Title: Microglia from the cerebrum of APP NL-G-F knock-in and wild-type mice at 1, 3, 6 and 12 months (1 to 212 of 851)

Microglia were isolated with CD11b magnetic beads from the cerebrum of wild-type mice and App NL-G-F knock-in mice at four ages spanning pre-deposition to advanced amyloid pathology. The knock-in carries a humanized amyloid-β sequence with the Swedish, Arctic and Iberian mutations at the endogenous App locus, so it forms plaques without overexpressing APP. Microglia respond to plaques by shifting from a homeostatic state towards a disease-associated state involved in phagocytosis, lipid handling and antigen presentation.

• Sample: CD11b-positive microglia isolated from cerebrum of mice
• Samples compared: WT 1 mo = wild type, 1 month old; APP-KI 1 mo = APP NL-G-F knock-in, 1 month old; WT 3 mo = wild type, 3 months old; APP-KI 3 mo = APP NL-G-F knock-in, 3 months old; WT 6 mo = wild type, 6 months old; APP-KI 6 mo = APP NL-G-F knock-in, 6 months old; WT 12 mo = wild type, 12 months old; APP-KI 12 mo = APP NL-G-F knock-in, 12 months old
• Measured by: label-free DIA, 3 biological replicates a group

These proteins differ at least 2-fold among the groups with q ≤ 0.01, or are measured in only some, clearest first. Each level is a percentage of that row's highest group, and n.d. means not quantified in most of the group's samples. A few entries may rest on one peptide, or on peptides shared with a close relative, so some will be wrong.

symbol,protein name,WT 1 mo,APP-KI 1 mo,WT 3 mo,APP-KI 3 mo,WT 6 mo,APP-KI 6 mo,WT 12 mo,APP-KI 12 mo
Fabp5,Fatty acid-binding protein 5,3,3,3,2,1,18,2,100
Adss1,Adenylosuccinate synthetase isozyme 1,2,2,4,6,6,34,7,100
Cd74,H-2 class II histocompatibility antigen gamma chain,3,4,3,4,3,16,3,100
Apoe,Apolipoprotein E,6,6,6,8,7,20,7,100
Itgax,Integrin alpha-X,1,2,2,5,1,43,3,100
Clec7a,C-type lectin domain family 7 member A,9,10,7,14,5,60,12,100
Fabp3,"Fatty acid-binding protein, heart",6,5,6,4,3,32,5,100
H2-Ab1,"H-2 class II histocompatibility antigen, A beta chain",3,3,7,5,10,16,4,100
Lgals3,Galectin-3,12,9,8,11,10,37,11,100
Htra1,Serine protease HTRA1,2,2,<1,4,2,16,4,100
Acaca,Acetyl-CoA carboxylase 1,13,12,12,15,11,59,12,100
Baiap2,BAR/IMD domain-containing adapter protein 2,8,7,13,5,4,35,7,100
Capg,Macrophage-capping protein,14,13,16,21,21,78,22,100
Actr3b,Actin-related protein 3B,4,3,6,6,3,48,4,100
Ada,Adenosine deaminase,89,100,51,48,41,31,41,10
Cntnap1,Contactin-associated protein 1,13,12,15,11,9,24,14,100
Nceh1,Neutral cholesterol ester hydrolase 1,17,15,18,17,13,54,19,100
Anxa5,Annexin A5,16,16,23,27,29,60,33,100
Pex5l,PEX5-related protein,29,n.d.,100,29,3,22,40,36
H1-5,Histone H1.5,95,100,72,66,38,48,15,34
Ephx1,Epoxide hydrolase 1,14,16,17,21,21,43,26,100
Vat1,Synaptic vesicle membrane protein VAT-1 homolog,18,17,21,23,21,41,24,100
Pde2a,"cGMP-dependent 3',5'-cyclic phosphodiesterase",16,12,44,48,74,69,100,43
Ankh,Mineralization regulator ANKH,7,6,8,11,3,56,8,100
Arl6ip4,ADP-ribosylation factor-like protein 6-interacting protein 4,98,100,84,63,41,16,43,9
Clec4a,C-type lectin domain family 4 member A,98,100,83,80,81,41,61,9
H2-Aa,"H-2 class II histocompatibility antigen, A-B alpha chain",n.d.,n.d.,3,5,6,14,n.d.,100
Pacsin1,Protein kinase C and casein kinase substrate in neurons protein 1,18,14,21,14,10,41,15,100
Psat1,Phosphoserine aminotransferase,19,18,23,33,25,100,29,98
Pik3ap1,Phosphoinositide 3-kinase adapter protein 1,92,100,83,68,70,40,75,20
Calcoco1,Calcium-binding and coiled-coil domain-containing protein 1,6,5,4,5,87,97,84,100
Ifi204,Interferon-activable protein 204,24,26,15,18,15,72,15,100
Fabp7,"Fatty acid-binding protein, brain",100,90,26,19,12,3,17,35
H1-1,Histone H1.1,93,100,43,42,22,39,16,42
Cd22,B-cell receptor CD22,6,n.d.,4,14,17,66,55,100
Hexa,Beta-hexosaminidase subunit alpha,24,26,29,36,32,53,34,100
Thnsl1,Threonine synthase-like 1,41,52,42,100,97,1,81,35
Fgf2,Fibroblast growth factor 2,6,n.d.,18,23,26,71,20,100
Mrpl32,Large ribosomal subunit protein bL32m,100,3,4,71,75,5,5,25
Eml2,Echinoderm microtubule-associated protein-like 2,20,17,29,35,28,59,41,100
Tgm2,Protein-glutamine gamma-glutamyltransferase 2,27,25,65,67,85,49,100,27
Haao,"3-hydroxyanthranilate 3,4-dioxygenase",15,10,16,25,27,100,57,82
P2ry12,P2Y purinoceptor 12,89,84,80,72,100,35,70,19
Rbm4/Rbm4b,RNA-binding protein 4,n.d.,n.d.,n.d.,100,n.d.,n.d.,n.d.,3
Ifi211,Interferon-activable protein 211,30,29,16,19,15,47,12,100
Trem2,Triggering receptor expressed on myeloid cells 2,18,19,23,27,26,39,27,100
Ppt1,Palmitoyl-protein thioesterase 1,25,17,47,53,75,82,93,100
Prdx4,Peroxiredoxin-4,25,25,27,34,31,66,33,100
Mfsd12,Major facilitator superfamily domain-containing protein 12,19,17,n.d.,18,11,68,15,100
Tktl1,Transketolase-like protein 1,31,30,44,24,n.d.,41,8,100
Ppig,Peptidyl-prolyl cis-trans isomerase G,97,100,91,89,90,37,97,27
Soat1,Sterol O-acyltransferase 1,45,34,37,33,22,66,17,100
Epdr1,Mammalian ependymin-related protein 1,100,94,68,77,46,37,37,22
Cpt1c,Palmitoyl thioesterase CPT1C,11,10,19,8,n.d.,16,9,100
Dapp1,Dual adapter for phosphotyrosine and 3-phosphotyrosine and 3-phosphoinositide,76,100,83,76,72,35,76,18
Ddx31,ATP-dependent DNA helicase DDX31,33,41,27,34,21,60,24,100
Slco2b1,Solute carrier organic anion transporter family member 2B1,100,93,96,83,83,55,78,28
Lrrc25,Leucine-rich repeat-containing protein 25,98,100,64,63,80,42,81,22
Luc7l3,Luc7-like protein 3,90,100,89,88,65,55,73,25
Got1,"Aspartate aminotransferase, cytoplasmic",29,26,45,40,45,75,49,100
Mpi,Mannose-6-phosphate isomerase,99,100,57,60,54,40,59,29
Plekho1,Pleckstrin homology domain-containing family O member 1,100,93,86,93,86,50,68,28
Cd1d1,Antigen-presenting glycoprotein CD1d1,10,13,6,n.d.,100,73,36,75
Adgre1,Adhesion G protein-coupled receptor E1,100,97,78,70,90,52,100,30
Cbr2,Carbonyl reductase [NADPH] 2,86,100,64,56,70,42,50,23
Cd63,CD63 antigen,14,17,15,14,15,52,13,100
Tmem38a,Trimeric intracellular cation channel type A,100,76,40,53,22,6,43,27
Pnp,Purine nucleoside phosphorylase,85,100,71,73,80,48,68,22
Sp100,Nuclear autoantigen Sp-100,27,24,18,24,30,75,34,100
Trp53i11,Tumor protein p53-inducible protein 11,40,49,68,60,100,34,95,16
Neu4,Sialidase-4,100,99,59,48,47,28,38,20
Dalrd3,DALR anticodon-binding domain-containing protein 3,62,100,50,53,39,28,36,25
Tmem119,Transmembrane protein 119,100,92,85,91,90,53,78,28
Fdps,Farnesyl pyrophosphate synthase,37,37,33,33,34,64,35,100
Cx3cl1,Fractalkine,91,74,84,91,100,46,95,21
Fth1,Ferritin heavy chain,22,13,32,30,30,52,48,100
Chst7,Carbohydrate sulfotransferase 7,85,100,69,73,31,24,31,17
Tmem100,Transmembrane protein 100,97,100,76,65,34,20,37,18
Susd3,Sushi domain-containing protein 3,100,86,81,77,71,45,64,16
Bank1,B-cell scaffold protein with ankyrin repeats,100,97,75,52,82,37,77,11
Znf691,Zinc finger protein 691,82,100,83,90,68,40,60,9
Znf335,Zinc finger protein 335,16,13,15,24,28,62,37,100
Serpinh1,Serpin H1,86,100,28,35,23,11,29,20
Pdlim4,PDZ and LIM domain protein 4,99,100,88,86,91,55,83,28
Plp2,Proteolipid protein 2,26,23,27,26,21,39,17,100
Vps13c,Intermembrane lipid transfer protein VPS13C,31,30,40,37,50,55,36,100
Gnb4,Guanine nucleotide-binding protein subunit beta-4,16,14,23,25,86,62,100,61
Lgals3bp,Galectin-3-binding protein,33,37,31,39,40,100,39,95
Rab11fip1,Rab11 family-interacting protein 1,88,100,63,72,43,35,28,19
Slc66a3,Solute carrier family 66 member 3,n.d.,n.d.,6,n.d.,n.d.,41,n.d.,100
F13a1,Coagulation factor XIII A chain,84,100,68,63,79,40,42,26
Gab1,GRB2-associated-binding protein 1,95,87,94,72,75,48,100,32
Lrpap1,Alpha-2-macroglobulin receptor-associated protein,36,34,33,37,42,57,42,100
Ctsh,Pro-cathepsin H,32,34,35,39,35,52,37,100
Lyz2,Lysozyme C-2,30,25,33,42,52,64,43,100
Adss2,Adenylosuccinate synthetase isozyme 2,32,33,34,40,40,58,44,100
Ifit2,Interferon-induced protein with tetratricopeptide repeats 2,34,37,11,25,26,87,25,100
Bdh1,"D-beta-hydroxybutyrate dehydrogenase, mitochondrial",100,99,56,41,29,22,31,30
Crip1,Cysteine-rich protein 1,23,17,19,26,20,52,21,100
Adap2,Arf-GAP with dual PH domain-containing protein 2,97,87,92,94,100,62,92,32
Syk,Tyrosine-protein kinase SYK,100,89,84,82,69,50,71,27
Lmnb1,Lamin-B1,82,100,30,38,38,31,27,31
Apoa1,Apolipoprotein A-I,56,22,38,39,100,48,33,9
Ccr5,C-C chemokine receptor type 5,87,100,86,87,57,35,39,22
Wdfy2,WD repeat and FYVE domain-containing protein 2,91,100,83,75,78,47,82,32
Ifit3,Interferon-induced protein with tetratricopeptide repeats 3,43,44,18,27,28,99,30,100
Mpeg1,Macrophage-expressed gene 1 protein,35,32,35,43,51,86,43,100
Pip4k2a,Phosphatidylinositol 5-phosphate 4-kinase type-2 alpha,84,76,83,92,86,56,100,31
Smagp,Small cell adhesion glycoprotein,75,44,100,77,50,43,34,13
Adam22,Disintegrin and metalloproteinase domain-containing protein 22,21,11,46,20,14,25,36,100
Dab2,Disabled homolog 2,91,100,59,47,59,38,30,39
Itga9,Integrin alpha-9,100,81,71,64,73,46,54,20
Sp3,Transcription factor Sp3,100,89,76,76,79,80,65,14
Psap,Prosaposin,31,32,49,57,63,60,100,74
Mcm2,DNA replication licensing factor MCM2,12,19,6,63,74,100,39,84
Srgap3,SLIT-ROBO Rho GTPase-activating protein 3,59,25,56,40,13,100,48,87
Syngr1,Synaptogyrin-1,35,28,55,44,39,82,41,100
Snx18,Sorting nexin-18,89,85,77,75,100,60,94,36
Fuom,Fucose mutarotase,29,29,30,33,28,63,38,100
Cd48,CD48 antigen,28,35,34,38,48,84,55,100
Grap,GRB2-related adapter protein,65,66,73,79,95,51,100,28
Pcna,Proliferating cell nuclear antigen,30,33,34,41,37,84,37,100
Syt1,Synaptotagmin-1,24,17,40,27,22,30,31,100
Babam2,BRISC and BRCA1-A complex member 2,42,42,35,40,54,68,58,100
Akt3,RAC-gamma serine/threonine-protein kinase,17,n.d.,22,28,20,47,10,100
Spock2,Testican-2,92,78,77,100,83,35,71,26
Ppp1r18,Phostensin,95,100,81,88,90,64,77,33
Ank3,Ankyrin-3,34,18,53,33,29,42,48,100
Gng10,Guanine nucleotide-binding protein G(I)/G(S)/G(O) subunit gamma-10,100,89,84,88,87,57,80,34
Bcas1,Breast carcinoma-amplified sequence 1 homolog,64,28,100,36,13,14,27,29
Fer,Tyrosine-protein kinase Fer,100,94,84,85,99,49,93,35
Yes1,Tyrosine-protein kinase Yes,100,95,88,91,80,57,72,37
Tpd52,Tumor protein D52,38,42,44,53,50,86,55,100
Ctsz,Cathepsin Z,30,32,30,36,34,69,39,100
Tigar,"Fructose-2,6-bisphosphatase TIGAR",30,20,31,33,31,46,38,100
Oas1a,2'-5'-oligoadenylate synthase 1A,36,42,21,30,21,93,20,100
Ly86,Lymphocyte antigen 86,40,38,33,31,50,75,52,100
Fgf1,Fibroblast growth factor 1,13,8,16,14,11,32,9,100
Tmod2,Tropomodulin-2,53,41,61,53,5,45,52,100
Lyn,Tyrosine-protein kinase Lyn,91,90,89,79,100,64,87,37
Hpcal4,Hippocalcin-like protein 4,18,8,27,12,7,10,14,100
Stab1,Stabilin-1,100,94,88,98,86,61,74,27
Ocln,Occludin,92,100,n.d.,82,n.d.,8,n.d.,n.d.
Tubb1,Tubulin beta-1 chain,23,23,25,28,100,71,84,60
Serpini1,Neuroserpin,74,60,71,81,100,50,90,35
Naaa,N-acylethanolamine-hydrolyzing acid amidase,32,36,62,66,89,56,100,60
Cpq,Carboxypeptidase Q,91,100,64,62,57,33,45,33
Olfm1,Noelin,13,23,17,15,15,18,13,100
Tmpo,"Lamina-associated polypeptide 2, isoforms beta/delta/epsilon/gamma",82,100,66,65,46,49,36,42
Hspa12a,Heat shock 70 kDa protein 12A,40,22,58,34,24,37,40,100
Psd3,PH and SEC7 domain-containing protein 3,100,18,85,n.d.,n.d.,14,11,34
Slc35b2,Adenosine 3'-phospho 5'-phosphosulfate transporter 1,48,49,44,48,50,75,43,100
Anln,Anillin,38,5,95,60,47,65,87,100
Ehd2,EH domain-containing protein 2,76,76,65,92,78,43,100,22
Hmga1,High mobility group protein HMG-I/HMG-Y,36,32,77,86,100,62,92,26
Tmem205,Transmembrane protein 205,33,29,42,35,29,68,54,100
Septin3,Neuronal-specific septin-3,38,17,80,32,18,36,40,100
Frmd4b,FERM domain-containing protein 4B,81,100,62,56,51,18,51,14
Mrc1,Macrophage mannose receptor 1,79,100,61,57,90,69,47,13
Cnn2,Calponin-2,85,100,78,84,78,71,72,31
Cisd3,"CDGSH iron-sulfur domain-containing protein 3, mitochondrial",51,6,100,84,65,88,74,86
Pals2,Protein PALS2,43,40,73,75,77,78,100,79
Sparcl1,SPARC-like protein 1,69,61,81,97,89,46,100,34
Ncald,Neurocalcin-delta,35,6,71,36,51,77,49,100
Tgoln1/Tgoln2,Trans-Golgi network integral membrane protein 1,59,71,33,31,34,49,5,100
Cmtm6,CKLF-like MARVEL transmembrane domain-containing protein 6,90,100,92,85,55,36,53,30
Cyp51a1,Lanosterol 14-alpha demethylase,71,88,23,33,30,75,17,100
Parvb,Beta-parvin,37,36,48,60,69,83,70,100
Stk10,Serine/threonine-protein kinase 10,84,82,80,81,100,69,93,38
Rmdn2,Regulator of microtubule dynamics protein 2,40,15,23,19,9,33,10,100
Acox3,Peroxisomal acyl-coenzyme A oxidase 3,38,41,50,53,58,75,55,100
C1qtnf5,Complement C1q tumor necrosis factor-related protein 5,45,37,94,62,100,19,78,12
Tmed4,Transmembrane emp24 domain-containing protein 4,40,45,39,34,49,61,45,100
Mbp,Myelin basic protein,30,13,100,47,26,18,62,46
Clstn1,Calsyntenin-1,87,76,91,95,90,51,100,39
Cbln4,Cerebellin-4,100,87,88,82,77,54,79,32
Cryba4,Beta-crystallin A4,100,100,58,84,88,53,80,29
Ctbs,Di-N-acetylchitobiase,80,87,100,92,79,52,60,32
Rap2b,Ras-related protein Rap-2b,44,42,45,41,41,55,37,100
Fbxl14,F-box/LRR-repeat protein 14,39,39,35,41,40,72,41,100
Wasf1,Actin-binding protein WASF1,8,6,14,6,n.d.,25,36,100
Lgi3,Leucine-rich repeat LGI family member 3,29,20,69,41,27,25,79,100
P2rx4,P2X purinoceptor 4,30,29,33,39,40,52,49,100
Nfasc,Neurofascin,16,25,50,26,14,24,54,100
Aven,Cell death regulator Aven,100,87,90,80,19,60,12,52
Fscn1,Fascin,75,77,81,92,100,57,87,40
Frmd4a,FERM domain-containing protein 4A,95,100,73,77,78,55,76,36
Dhcr7,7-dehydrocholesterol reductase,56,51,47,44,44,72,45,100
Tapbp,Tapasin,41,41,38,37,49,70,49,100
Dnajb14,DnaJ homolog subfamily B member 14,33,32,36,39,27,65,31,100
Cd34,Hematopoietic progenitor cell antigen CD34,36,32,51,50,67,90,65,100
Sqor,"Sulfide:quinone oxidoreductase, mitochondrial",92,98,100,90,83,50,74,40
Sting1,Stimulator of interferon genes protein,100,97,77,78,69,58,62,35
Dok3,Docking protein 3,78,76,85,87,96,61,100,32
Adrb2,Beta-2 adrenergic receptor,67,60,42,53,100,36,73,17
Pip4k2b,Phosphatidylinositol 5-phosphate 4-kinase type-2 beta,100,98,93,100,86,61,87,38
Ubtf,Nucleolar transcription factor 1,82,100,67,56,44,45,38,67
Myo1c,Unconventional myosin-Ic,68,53,47,29,94,100,37,12
Clec10a,C-type lectin domain family 10 member A,96,100,67,51,68,46,42,15
Srgap2,SLIT-ROBO Rho GTPase-activating protein 2,91,88,93,85,100,60,94,39
Ptp4a3,Protein tyrosine phosphatase type IVA 3,82,74,71,82,100,54,91,26
Arsa,Arylsulfatase A,92,95,100,100,97,57,73,39
Hcar2,Hydroxycarboxylic acid receptor 2,n.d.,n.d.,n.d.,n.d.,n.d.,36,12,100
Lipa,Lysosomal acid lipase/cholesteryl ester hydrolase,47,41,65,71,93,86,100,99
Cpe,Carboxypeptidase E,57,83,43,100,44,27,47,24
Pi4k2a,Phosphatidylinositol 4-kinase type 2-alpha,39,36,49,48,53,76,52,100
S1pr5,Sphingosine 1-phosphate receptor 5,n.d.,n.d.,100,30,n.d.,8,21,31
Clstn3,Calsyntenin-3,98,82,87,100,80,40,87,31
Upk1b,Uroplakin-1b,45,42,64,57,75,48,100,25
Nfam1,NFAT activation molecule 1,86,71,100,97,99,65,91,34
Lsp1,Lymphocyte-specific protein 1,38,52,60,58,69,92,100,96
Ca1,Carbonic anhydrase 1,11,14,27,31,100,87,54,10

Disease-associated microglial proteins such as Fabp5, Apoe, Itgax, Clec7a, Lgals3 and the MHC class II chains Cd74 and H2-Ab1 rise in knock-in microglia by 6 months and are highest at 12 months. Proteins such as Clec4a fall over the same course. CD11b enrichment can also capture border-associated macrophages, and neuronal proteins such as Cntnap1 and Pacsin1 may come from engulfed material rather than microglial synthesis.